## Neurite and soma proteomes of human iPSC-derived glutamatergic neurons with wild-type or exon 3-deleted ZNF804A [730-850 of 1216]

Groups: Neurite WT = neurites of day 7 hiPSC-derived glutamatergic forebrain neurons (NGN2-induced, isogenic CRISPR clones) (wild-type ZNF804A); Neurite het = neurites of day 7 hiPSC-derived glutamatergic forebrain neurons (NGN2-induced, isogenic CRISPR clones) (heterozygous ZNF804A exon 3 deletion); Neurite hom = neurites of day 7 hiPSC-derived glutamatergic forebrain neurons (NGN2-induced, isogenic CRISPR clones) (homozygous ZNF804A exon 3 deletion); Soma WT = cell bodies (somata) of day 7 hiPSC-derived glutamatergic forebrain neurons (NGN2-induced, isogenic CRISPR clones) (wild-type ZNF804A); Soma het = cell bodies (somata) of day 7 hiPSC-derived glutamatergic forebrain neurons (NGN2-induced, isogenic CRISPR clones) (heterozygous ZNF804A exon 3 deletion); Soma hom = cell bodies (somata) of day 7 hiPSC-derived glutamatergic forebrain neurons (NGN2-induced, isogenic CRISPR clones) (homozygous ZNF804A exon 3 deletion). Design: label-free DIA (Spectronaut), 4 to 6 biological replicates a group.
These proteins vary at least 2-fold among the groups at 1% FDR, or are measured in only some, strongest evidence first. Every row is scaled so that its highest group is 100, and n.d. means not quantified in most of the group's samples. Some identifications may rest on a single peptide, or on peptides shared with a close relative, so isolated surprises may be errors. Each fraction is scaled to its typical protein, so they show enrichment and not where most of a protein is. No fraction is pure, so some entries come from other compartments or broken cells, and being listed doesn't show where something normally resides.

{"gene": "RAB6A", "protein": "Ras-related protein Rab-6A", "Neurite WT": 100, "Neurite het": 98, "Neurite hom": 99, "Soma WT": 46, "Soma het": 46, "Soma hom": 44}
{"gene": "NACAD", "protein": "NAC-alpha domain-containing protein 1", "Neurite WT": 47, "Neurite het": 45, "Neurite hom": 40, "Soma WT": 83, "Soma het": 100, "Soma hom": 78}
{"gene": "THG1L", "protein": "Probable tRNA(His) guanylyltransferase", "Neurite WT": 77, "Neurite het": 77, "Neurite hom": 100, "Soma WT": 35, "Soma het": 79, "Soma hom": 53}
{"gene": "GPRIN3", "protein": "G protein-regulated inducer of neurite outgrowth 3", "Neurite WT": 100, "Neurite het": 97, "Neurite hom": 90, "Soma WT": 63, "Soma het": 73, "Soma hom": 43}
{"gene": "PTDSS1", "protein": "Phosphatidylserine synthase 1", "Neurite WT": 43, "Neurite het": 34, "Neurite hom": 41, "Soma WT": 100, "Soma het": 96, "Soma hom": 83}
{"gene": "DHRS11", "protein": "Dehydrogenase/reductase SDR family member 11", "Neurite WT": 76, "Neurite het": 100, "Neurite hom": 97, "Soma WT": 31, "Soma het": 39, "Soma hom": 57}
{"gene": "TNC", "protein": "Tenascin", "Neurite WT": 100, "Neurite het": 79, "Neurite hom": 81, "Soma WT": 30, "Soma het": 52, "Soma hom": 22}
{"gene": "SBF1", "protein": "Myotubularin-related protein 5", "Neurite WT": 100, "Neurite het": 98, "Neurite hom": 87, "Soma WT": 27, "Soma het": 49, "Soma hom": 53}
{"gene": "MYL12B", "protein": "Myosin regulatory light chain 12B", "Neurite WT": 100, "Neurite het": 87, "Neurite hom": 82, "Soma WT": 53, "Soma het": 42, "Soma hom": 68}
{"gene": "ELMO2", "protein": "Engulfment and cell motility protein 2", "Neurite WT": 96, "Neurite het": 100, "Neurite hom": 93, "Soma WT": 41, "Soma het": 68, "Soma hom": 48}
{"gene": "SMPD1", "protein": "Sphingomyelin phosphodiesterase", "Neurite WT": 42, "Neurite het": 50, "Neurite hom": 47, "Soma WT": 91, "Soma het": 100, "Soma hom": 87}
{"gene": "NUP88", "protein": "Nuclear pore complex protein Nup88", "Neurite WT": 50, "Neurite het": 48, "Neurite hom": 47, "Soma WT": 100, "Soma het": 94, "Soma hom": 91}
{"gene": "LIN28B", "protein": "Protein lin-28 homolog B", "Neurite WT": 45, "Neurite het": 45, "Neurite hom": 48, "Soma WT": 100, "Soma het": 72, "Soma hom": 93}
{"gene": "STMN3", "protein": "Stathmin-3", "Neurite WT": 100, "Neurite het": 75, "Neurite hom": 83, "Soma WT": 27, "Soma het": 30, "Soma hom": 36}
{"gene": "CMPK1", "protein": "UMP-CMP kinase", "Neurite WT": 98, "Neurite het": 73, "Neurite hom": 100, "Soma WT": 35, "Soma het": 48, "Soma hom": 34}
{"gene": "RSRC1", "protein": "Serine/Arginine-related protein 53", "Neurite WT": 34, "Neurite het": 26, "Neurite hom": 27, "Soma WT": 99, "Soma het": 90, "Soma hom": 100}
{"gene": "NOSIP", "protein": "Nitric oxide synthase-interacting protein", "Neurite WT": 33, "Neurite het": 41, "Neurite hom": 46, "Soma WT": 100, "Soma het": 62, "Soma hom": 75}
{"gene": "DNTTIP2", "protein": "Deoxynucleotidyltransferase terminal-interacting protein 2", "Neurite WT": 32, "Neurite het": 34, "Neurite hom": 38, "Soma WT": 100, "Soma het": 85, "Soma hom": 99}
{"gene": "NECAB2", "protein": "N-terminal EF-hand calcium-binding protein 2", "Neurite WT": 99, "Neurite het": 80, "Neurite hom": 100, "Soma WT": 43, "Soma het": 41, "Soma hom": 48}
{"gene": "U2AF1", "protein": "Splicing factor U2AF 35 kDa subunit", "Neurite WT": 23, "Neurite het": 31, "Neurite hom": 32, "Soma WT": 80, "Soma het": 75, "Soma hom": 100}
{"gene": "NEDD4L", "protein": "E3 ubiquitin-protein ligase NEDD4-like", "Neurite WT": 100, "Neurite het": 89, "Neurite hom": 83, "Soma WT": 47, "Soma het": 51, "Soma hom": 54}
{"gene": "GREB1L", "protein": "GREB1-like protein", "Neurite WT": 40, "Neurite het": 38, "Neurite hom": 29, "Soma WT": 62, "Soma het": 100, "Soma hom": 74}
{"gene": "TRIO", "protein": "Triple functional domain protein", "Neurite WT": 90, "Neurite het": 100, "Neurite hom": 78, "Soma WT": 49, "Soma het": 64, "Soma hom": 43}
{"gene": "LGALS3BP", "protein": "Galectin-3-binding protein", "Neurite WT": 28, "Neurite het": 22, "Neurite hom": 29, "Soma WT": 75, "Soma het": 51, "Soma hom": 100}
{"gene": "CNN3", "protein": "Calponin-3", "Neurite WT": 88, "Neurite het": 100, "Neurite hom": 84, "Soma WT": 59, "Soma het": 47, "Soma hom": 56}
{"gene": "MPP7", "protein": "MAGUK p55 subfamily member 7", "Neurite WT": 71, "Neurite het": 100, "Neurite hom": 81, "Soma WT": 30, "Soma het": 47, "Soma hom": 32}
{"gene": "NASP", "protein": "Nuclear autoantigenic sperm protein", "Neurite WT": 59, "Neurite het": 48, "Neurite hom": 52, "Soma WT": 100, "Soma het": 93, "Soma hom": 83}
{"gene": "AIMP1", "protein": "Aminoacyl tRNA synthase complex-interacting multifunctional protein 1", "Neurite WT": 52, "Neurite het": 51, "Neurite hom": 48, "Soma WT": 100, "Soma het": 85, "Soma hom": 97}
{"gene": "PTPN12", "protein": "Tyrosine-protein phosphatase non-receptor type 12", "Neurite WT": 86, "Neurite het": 100, "Neurite hom": 96, "Soma WT": 64, "Soma het": 62, "Soma hom": 29}
{"gene": "CAAP1", "protein": "Caspase activity and apoptosis inhibitor 1", "Neurite WT": 33, "Neurite het": 31, "Neurite hom": 49, "Soma WT": 100, "Soma het": 64, "Soma hom": 86}
{"gene": "CNOT9", "protein": "CCR4-NOT transcription complex subunit 9", "Neurite WT": 41, "Neurite het": 46, "Neurite hom": 50, "Soma WT": 100, "Soma het": 75, "Soma hom": 84}
{"gene": "PIK3C2B", "protein": "Phosphatidylinositol 4-phosphate 3-kinase C2 domain-containing subunit beta", "Neurite WT": 88, "Neurite het": 100, "Neurite hom": 94, "Soma WT": 37, "Soma het": 61, "Soma hom": 43}
{"gene": "PPIP5K2", "protein": "Inositol hexakisphosphate and diphosphoinositol-pentakisphosphate kinase 2", "Neurite WT": 100, "Neurite het": 81, "Neurite hom": 96, "Soma WT": 47, "Soma het": 50, "Soma hom": 47}
{"gene": "PGAM1", "protein": "Phosphoglycerate mutase 1", "Neurite WT": 86, "Neurite het": 100, "Neurite hom": 100, "Soma WT": 43, "Soma het": 50, "Soma hom": 33}
{"gene": "PDXP", "protein": "Chronophin", "Neurite WT": 85, "Neurite het": 84, "Neurite hom": 100, "Soma WT": 40, "Soma het": 58, "Soma hom": 52}
{"gene": "RBM7", "protein": "RNA-binding protein 7", "Neurite WT": 40, "Neurite het": 41, "Neurite hom": 39, "Soma WT": 100, "Soma het": 67, "Soma hom": 90}
{"gene": "CAMK2D", "protein": "Calcium/calmodulin-dependent protein kinase type II subunit delta", "Neurite WT": 82, "Neurite het": 100, "Neurite hom": 66, "Soma WT": "n.d.", "Soma het": 32, "Soma hom": 30}
{"gene": "ROBO1", "protein": "Roundabout homolog 1", "Neurite WT": 93, "Neurite het": 100, "Neurite hom": 80, "Soma WT": 44, "Soma het": 49, "Soma hom": 36}
{"gene": "RBP1", "protein": "Retinol-binding protein 1", "Neurite WT": 100, "Neurite het": 87, "Neurite hom": 92, "Soma WT": 48, "Soma het": 38, "Soma hom": 51}
{"gene": "PRP4K", "protein": "Serine/threonine-protein kinase PRP4 homolog", "Neurite WT": 43, "Neurite het": 34, "Neurite hom": 38, "Soma WT": 90, "Soma het": 100, "Soma hom": 84}
{"gene": "ROBO2", "protein": "Roundabout homolog 2", "Neurite WT": 98, "Neurite het": 100, "Neurite hom": 92, "Soma WT": 48, "Soma het": 59, "Soma hom": 45}
{"gene": "GLG1", "protein": "Golgi apparatus protein 1", "Neurite WT": 52, "Neurite het": 40, "Neurite hom": 44, "Soma WT": 88, "Soma het": 100, "Soma hom": 89}
{"gene": "AASS", "protein": "Alpha-aminoadipic semialdehyde synthase, mitochondrial", "Neurite WT": 56, "Neurite het": 38, "Neurite hom": 56, "Soma WT": 100, "Soma het": 77, "Soma hom": 100}
{"gene": "A0A096LPI6", "protein": "Utp12 domain-containing protein", "Neurite WT": 47, "Neurite het": 53, "Neurite hom": 56, "Soma WT": 100, "Soma het": 76, "Soma hom": 90}
{"gene": "B3GAT3", "protein": "Galactosylgalactosylxylosylprotein 3-beta-glucuronosyltransferase 3", "Neurite WT": 41, "Neurite het": 52, "Neurite hom": 52, "Soma WT": 100, "Soma het": 80, "Soma hom": 95}
{"gene": "NUFIP2", "protein": "FMR1-interacting protein NUFIP2", "Neurite WT": 58, "Neurite het": 48, "Neurite hom": 55, "Soma WT": 90, "Soma het": 100, "Soma hom": 86}
{"gene": "CLIP1", "protein": "CAP-Gly domain-containing linker protein 1", "Neurite WT": 95, "Neurite het": 100, "Neurite hom": 87, "Soma WT": 47, "Soma het": 66, "Soma hom": 53}
{"gene": "ANXA5", "protein": "Annexin A5", "Neurite WT": 100, "Neurite het": 98, "Neurite hom": 91, "Soma WT": 41, "Soma het": 51, "Soma hom": 57}
{"gene": "BIN1", "protein": "Myc box-dependent-interacting protein 1", "Neurite WT": 84, "Neurite het": 100, "Neurite hom": 85, "Soma WT": 50, "Soma het": 50, "Soma hom": 48}
{"gene": "ZC3H18", "protein": "Zinc finger CCCH domain-containing protein 18", "Neurite WT": 25, "Neurite het": 41, "Neurite hom": 30, "Soma WT": 76, "Soma het": 100, "Soma hom": 80}
{"gene": "STX1B", "protein": "Syntaxin-1B", "Neurite WT": 96, "Neurite het": 100, "Neurite hom": 89, "Soma WT": 46, "Soma het": 59, "Soma hom": 56}
{"gene": "CDC42", "protein": "Cell division control protein 42 homolog", "Neurite WT": 91, "Neurite het": 75, "Neurite hom": 100, "Soma WT": 28, "Soma het": 73, "Soma hom": 32}
{"gene": "ZDHHC13", "protein": "Palmitoyltransferase ZDHHC13", "Neurite WT": 43, "Neurite het": 27, "Neurite hom": 32, "Soma WT": 100, "Soma het": 86, "Soma hom": 83}
{"gene": "RBBP7", "protein": "Histone-binding protein RBBP7", "Neurite WT": 46, "Neurite het": 34, "Neurite hom": 51, "Soma WT": 66, "Soma het": 79, "Soma hom": 100}
{"gene": "WBP2", "protein": "WW domain-binding protein 2", "Neurite WT": 74, "Neurite het": 100, "Neurite hom": 88, "Soma WT": 52, "Soma het": 35, "Soma hom": 56}
{"gene": "CMYA5", "protein": "Cardiomyopathy-associated protein 5", "Neurite WT": 100, "Neurite het": 85, "Neurite hom": 93, "Soma WT": 43, "Soma het": 49, "Soma hom": 43}
{"gene": "PDPK1", "protein": "3-phosphoinositide-dependent protein kinase 1", "Neurite WT": 87, "Neurite het": 93, "Neurite hom": 100, "Soma WT": 46, "Soma het": 56, "Soma hom": 48}
{"gene": "MACF1", "protein": "Microtubule-actin cross-linking factor 1, isoforms 6/7", "Neurite WT": 100, "Neurite het": 95, "Neurite hom": 97, "Soma WT": 48, "Soma het": 58, "Soma hom": 46}
{"gene": "FER1L6", "protein": "Fer-1-like protein 6", "Neurite WT": 91, "Neurite het": 100, "Neurite hom": 91, "Soma WT": 35, "Soma het": 46, "Soma hom": 60}
{"gene": "NMNAT1", "protein": "Nicotinamide/nicotinic acid mononucleotide adenylyltransferase 1", "Neurite WT": 32, "Neurite het": 45, "Neurite hom": 51, "Soma WT": 100, "Soma het": 95, "Soma hom": 96}
{"gene": "NDRG1", "protein": "Protein NDRG1", "Neurite WT": 91, "Neurite het": 100, "Neurite hom": 91, "Soma WT": 39, "Soma het": 42, "Soma hom": 54}
{"gene": "PREP", "protein": "Prolyl endopeptidase", "Neurite WT": 85, "Neurite het": 100, "Neurite hom": 86, "Soma WT": 45, "Soma het": 55, "Soma hom": 45}
{"gene": "ATP2B2", "protein": "Plasma membrane calcium-transporting ATPase 2", "Neurite WT": 56, "Neurite het": 100, "Neurite hom": 69, "Soma WT": 30, "Soma het": 93, "Soma hom": 28}
{"gene": "DNAJB2", "protein": "DnaJ homolog subfamily B member 2", "Neurite WT": 100, "Neurite het": 96, "Neurite hom": 99, "Soma WT": 53, "Soma het": 76, "Soma hom": 44}
{"gene": "GBA1", "protein": "Lysosomal acid glucosylceramidase", "Neurite WT": 47, "Neurite het": 53, "Neurite hom": 50, "Soma WT": 100, "Soma het": 79, "Soma hom": 86}
{"gene": "NUP85", "protein": "Nuclear pore complex protein Nup85", "Neurite WT": 34, "Neurite het": 46, "Neurite hom": 45, "Soma WT": 96, "Soma het": 92, "Soma hom": 100}
{"gene": "LSAMP", "protein": "Limbic system-associated membrane protein", "Neurite WT": 100, "Neurite het": 86, "Neurite hom": 90, "Soma WT": 55, "Soma het": 52, "Soma hom": 48}
{"gene": "BLTP3A", "protein": "Bridge-like lipid transfer protein family member 3A", "Neurite WT": 100, "Neurite het": 75, "Neurite hom": 76, "Soma WT": 31, "Soma het": 61, "Soma hom": 46}
{"gene": "TOE1", "protein": "Target of EGR1 protein 1", "Neurite WT": 51, "Neurite het": 34, "Neurite hom": 36, "Soma WT": 100, "Soma het": 72, "Soma hom": 85}
{"gene": "UTP14A", "protein": "U3 small nucleolar RNA-associated protein 14 homolog A", "Neurite WT": 27, "Neurite het": 32, "Neurite hom": 30, "Soma WT": 79, "Soma het": 100, "Soma hom": 71}
{"gene": "ZNF638", "protein": "Zinc finger protein 638", "Neurite WT": 44, "Neurite het": 38, "Neurite hom": 38, "Soma WT": 100, "Soma het": 82, "Soma hom": 87}
{"gene": "NAP1L1", "protein": "Nucleosome assembly protein 1-like 1", "Neurite WT": 100, "Neurite het": 81, "Neurite hom": 90, "Soma WT": 67, "Soma het": 44, "Soma hom": 61}
{"gene": "RANBP3", "protein": "Ran-binding protein 3", "Neurite WT": 57, "Neurite het": 49, "Neurite hom": 52, "Soma WT": 81, "Soma het": 100, "Soma hom": 88}
{"gene": "WDR74", "protein": "WD repeat-containing protein 74", "Neurite WT": 36, "Neurite het": 32, "Neurite hom": 33, "Soma WT": 100, "Soma het": 76, "Soma hom": 83}
{"gene": "GOLGB1", "protein": "Golgin subfamily B member 1", "Neurite WT": 44, "Neurite het": 51, "Neurite hom": 48, "Soma WT": 86, "Soma het": 100, "Soma hom": 70}
{"gene": "UGDH", "protein": "UDP-glucose 6-dehydrogenase", "Neurite WT": 97, "Neurite het": 100, "Neurite hom": 99, "Soma WT": 45, "Soma het": 66, "Soma hom": 68}
{"gene": "XAB2", "protein": "Pre-mRNA-splicing factor SYF1", "Neurite WT": 35, "Neurite het": 36, "Neurite hom": 36, "Soma WT": 100, "Soma het": 95, "Soma hom": 100}
{"gene": "INTS7", "protein": "Integrator complex subunit 7", "Neurite WT": 25, "Neurite het": 31, "Neurite hom": 31, "Soma WT": 100, "Soma het": 81, "Soma hom": 78}
{"gene": "INPP1", "protein": "Inositol polyphosphate 1-phosphatase", "Neurite WT": 100, "Neurite het": 85, "Neurite hom": 91, "Soma WT": 42, "Soma het": 36, "Soma hom": 36}
{"gene": "TJP1", "protein": "Tight junction protein ZO-1", "Neurite WT": 100, "Neurite het": 88, "Neurite hom": 98, "Soma WT": 48, "Soma het": 60, "Soma hom": 53}
{"gene": "TUBB6", "protein": "Tubulin beta-6 chain", "Neurite WT": 89, "Neurite het": 100, "Neurite hom": 85, "Soma WT": 44, "Soma het": 49, "Soma hom": 51}
{"gene": "MTA1", "protein": "Metastasis-associated protein MTA1", "Neurite WT": 40, "Neurite het": 37, "Neurite hom": 42, "Soma WT": 85, "Soma het": 100, "Soma hom": 89}
{"gene": "ANKRD13A", "protein": "Ankyrin repeat domain-containing protein 13A", "Neurite WT": 100, "Neurite het": 81, "Neurite hom": 92, "Soma WT": 35, "Soma het": 61, "Soma hom": 36}
{"gene": "VPS8", "protein": "Vacuolar protein sorting-associated protein 8 homolog", "Neurite WT": 100, "Neurite het": 92, "Neurite hom": 98, "Soma WT": 31, "Soma het": 47, "Soma hom": 62}
{"gene": "STRN3", "protein": "Striatin-3", "Neurite WT": 97, "Neurite het": 100, "Neurite hom": 86, "Soma WT": 50, "Soma het": 45, "Soma hom": 52}
{"gene": "SLC17A6", "protein": "Vesicular glutamate transporter 2", "Neurite WT": 80, "Neurite het": 100, "Neurite hom": 83, "Soma WT": 46, "Soma het": 45, "Soma hom": 31}
{"gene": "GGA3", "protein": "ADP-ribosylation factor-binding protein GGA3", "Neurite WT": 100, "Neurite het": 77, "Neurite hom": 79, "Soma WT": 40, "Soma het": 32, "Soma hom": 30}
{"gene": "CTR9", "protein": "RNA polymerase-associated protein CTR9 homolog", "Neurite WT": 51, "Neurite het": 43, "Neurite hom": 45, "Soma WT": 82, "Soma het": 96, "Soma hom": 100}
{"gene": "MPHOSPH10", "protein": "U3 small nucleolar ribonucleoprotein protein MPP10", "Neurite WT": 31, "Neurite het": 35, "Neurite hom": 36, "Soma WT": 68, "Soma het": 100, "Soma hom": 77}
{"gene": "GRK2", "protein": "Beta-adrenergic receptor kinase 1", "Neurite WT": 77, "Neurite het": 100, "Neurite hom": 94, "Soma WT": 43, "Soma het": 55, "Soma hom": 39}
{"gene": "CPD", "protein": "Carboxypeptidase D", "Neurite WT": 49, "Neurite het": 48, "Neurite hom": 44, "Soma WT": 100, "Soma het": 95, "Soma hom": 84}
{"gene": "SRRM1", "protein": "Serine/arginine repetitive matrix protein 1", "Neurite WT": 35, "Neurite het": 31, "Neurite hom": 40, "Soma WT": 87, "Soma het": 100, "Soma hom": 70}
{"gene": "PPM1H", "protein": "Protein phosphatase 1H", "Neurite WT": 100, "Neurite het": 93, "Neurite hom": 82, "Soma WT": 34, "Soma het": 31, "Soma hom": 35}
{"gene": "MAP2K2", "protein": "Dual specificity mitogen-activated protein kinase kinase 2", "Neurite WT": 92, "Neurite het": 100, "Neurite hom": 94, "Soma WT": 47, "Soma het": 49, "Soma hom": 48}
{"gene": "PHF23", "protein": "PHD finger protein 23", "Neurite WT": 35, "Neurite het": 41, "Neurite hom": 37, "Soma WT": 100, "Soma het": 95, "Soma hom": 79}
{"gene": "MCM4", "protein": "DNA replication licensing factor MCM4", "Neurite WT": 35, "Neurite het": 34, "Neurite hom": 35, "Soma WT": 100, "Soma het": 72, "Soma hom": 70}
{"gene": "PPIA", "protein": "Peptidyl-prolyl cis-trans isomerase A", "Neurite WT": 78, "Neurite het": 100, "Neurite hom": 77, "Soma WT": 42, "Soma het": 37, "Soma hom": 53}
{"gene": "GAR1", "protein": "H/ACA ribonucleoprotein complex subunit 1", "Neurite WT": 46, "Neurite het": 54, "Neurite hom": 55, "Soma WT": 100, "Soma het": 98, "Soma hom": 98}
{"gene": "RAB3B", "protein": "Ras-related protein Rab-3B", "Neurite WT": 84, "Neurite het": 68, "Neurite hom": 100, "Soma WT": "n.d.", "Soma het": 31, "Soma hom": 44}
{"gene": "SNRPA", "protein": "U1 small nuclear ribonucleoprotein A", "Neurite WT": 36, "Neurite het": 26, "Neurite hom": 33, "Soma WT": 53, "Soma het": 100, "Soma hom": 69}
{"gene": "MAP1B", "protein": "Microtubule-associated protein 1B", "Neurite WT": 100, "Neurite het": 94, "Neurite hom": 93, "Soma WT": 50, "Soma het": 59, "Soma hom": 49}
{"gene": "MORF4L2", "protein": "Mortality factor 4-like protein 2", "Neurite WT": 45, "Neurite het": 51, "Neurite hom": 58, "Soma WT": 85, "Soma het": 100, "Soma hom": 99}
{"gene": "CAMSAP1", "protein": "Calmodulin-regulated spectrin-associated protein 1", "Neurite WT": 100, "Neurite het": 91, "Neurite hom": 88, "Soma WT": 42, "Soma het": 54, "Soma hom": 47}
{"gene": "VPS33B", "protein": "Vacuolar protein sorting-associated protein 33B", "Neurite WT": 89, "Neurite het": 100, "Neurite hom": 98, "Soma WT": 56, "Soma het": 71, "Soma hom": 49}
{"gene": "EXOSC7", "protein": "Exosome complex component RRP42", "Neurite WT": 38, "Neurite het": 52, "Neurite hom": 47, "Soma WT": 79, "Soma het": 100, "Soma hom": 100}
{"gene": "OTUD6B", "protein": "Deubiquitinase OTUD6B", "Neurite WT": 99, "Neurite het": 100, "Neurite hom": 99, "Soma WT": 30, "Soma het": 49, "Soma hom": 67}
{"gene": "LRRC59", "protein": "Leucine-rich repeat-containing protein 59", "Neurite WT": 56, "Neurite het": 56, "Neurite hom": 50, "Soma WT": 100, "Soma het": 88, "Soma hom": 93}
{"gene": "Mgu", "protein": "Uroporphyrinogen-III synthase", "Neurite WT": 79, "Neurite het": 100, "Neurite hom": 81, "Soma WT": 41, "Soma het": 58, "Soma hom": 26}
{"gene": "GSDME", "protein": "Gasdermin-E", "Neurite WT": 100, "Neurite het": 99, "Neurite hom": 83, "Soma WT": 32, "Soma het": 43, "Soma hom": 47}
{"gene": "HMGA2", "protein": "High mobility group protein HMGI-C", "Neurite WT": 26, "Neurite het": 29, "Neurite hom": 44, "Soma WT": 79, "Soma het": 30, "Soma hom": 100}
{"gene": "THOC3", "protein": "THO complex subunit 3", "Neurite WT": 52, "Neurite het": 29, "Neurite hom": 50, "Soma WT": 79, "Soma het": 100, "Soma hom": 83}
{"gene": "RPS5", "protein": "Small ribosomal subunit protein uS7", "Neurite WT": 42, "Neurite het": 61, "Neurite hom": 46, "Soma WT": 88, "Soma het": 88, "Soma hom": 100}
{"gene": "ORC2", "protein": "Origin recognition complex subunit 2", "Neurite WT": 41, "Neurite het": 34, "Neurite hom": 36, "Soma WT": 85, "Soma het": 100, "Soma hom": 89}
{"gene": "NAGA", "protein": "Alpha-N-acetylgalactosaminidase", "Neurite WT": 33, "Neurite het": 49, "Neurite hom": 33, "Soma WT": 100, "Soma het": 79, "Soma hom": 54}
{"gene": "TSC22D1", "protein": "TSC22 domain family protein 1", "Neurite WT": 100, "Neurite het": 92, "Neurite hom": 92, "Soma WT": 40, "Soma het": 39, "Soma hom": 50}
{"gene": "KATNAL1", "protein": "Katanin p60 ATPase-containing subunit A-like 1", "Neurite WT": 91, "Neurite het": 100, "Neurite hom": 97, "Soma WT": 47, "Soma het": 49, "Soma hom": 43}
{"gene": "DEK", "protein": "Protein DEK", "Neurite WT": 40, "Neurite het": 36, "Neurite hom": 32, "Soma WT": 94, "Soma het": 93, "Soma hom": 100}
{"gene": "ASS1", "protein": "Argininosuccinate synthase", "Neurite WT": 100, "Neurite het": 86, "Neurite hom": 93, "Soma WT": 66, "Soma het": 46, "Soma hom": 56}
{"gene": "ACTA1", "protein": "Actin, alpha skeletal muscle", "Neurite WT": 84, "Neurite het": 92, "Neurite hom": 100, "Soma WT": 34, "Soma het": 30, "Soma hom": 42}
{"gene": "RPLP2", "protein": "Large ribosomal subunit protein P2", "Neurite WT": 37, "Neurite het": 56, "Neurite hom": 40, "Soma WT": 92, "Soma het": 81, "Soma hom": 100}
{"gene": "RPSA", "protein": "Small ribosomal subunit protein uS2", "Neurite WT": 53, "Neurite het": 52, "Neurite hom": 49, "Soma WT": 100, "Soma het": 76, "Soma hom": 87}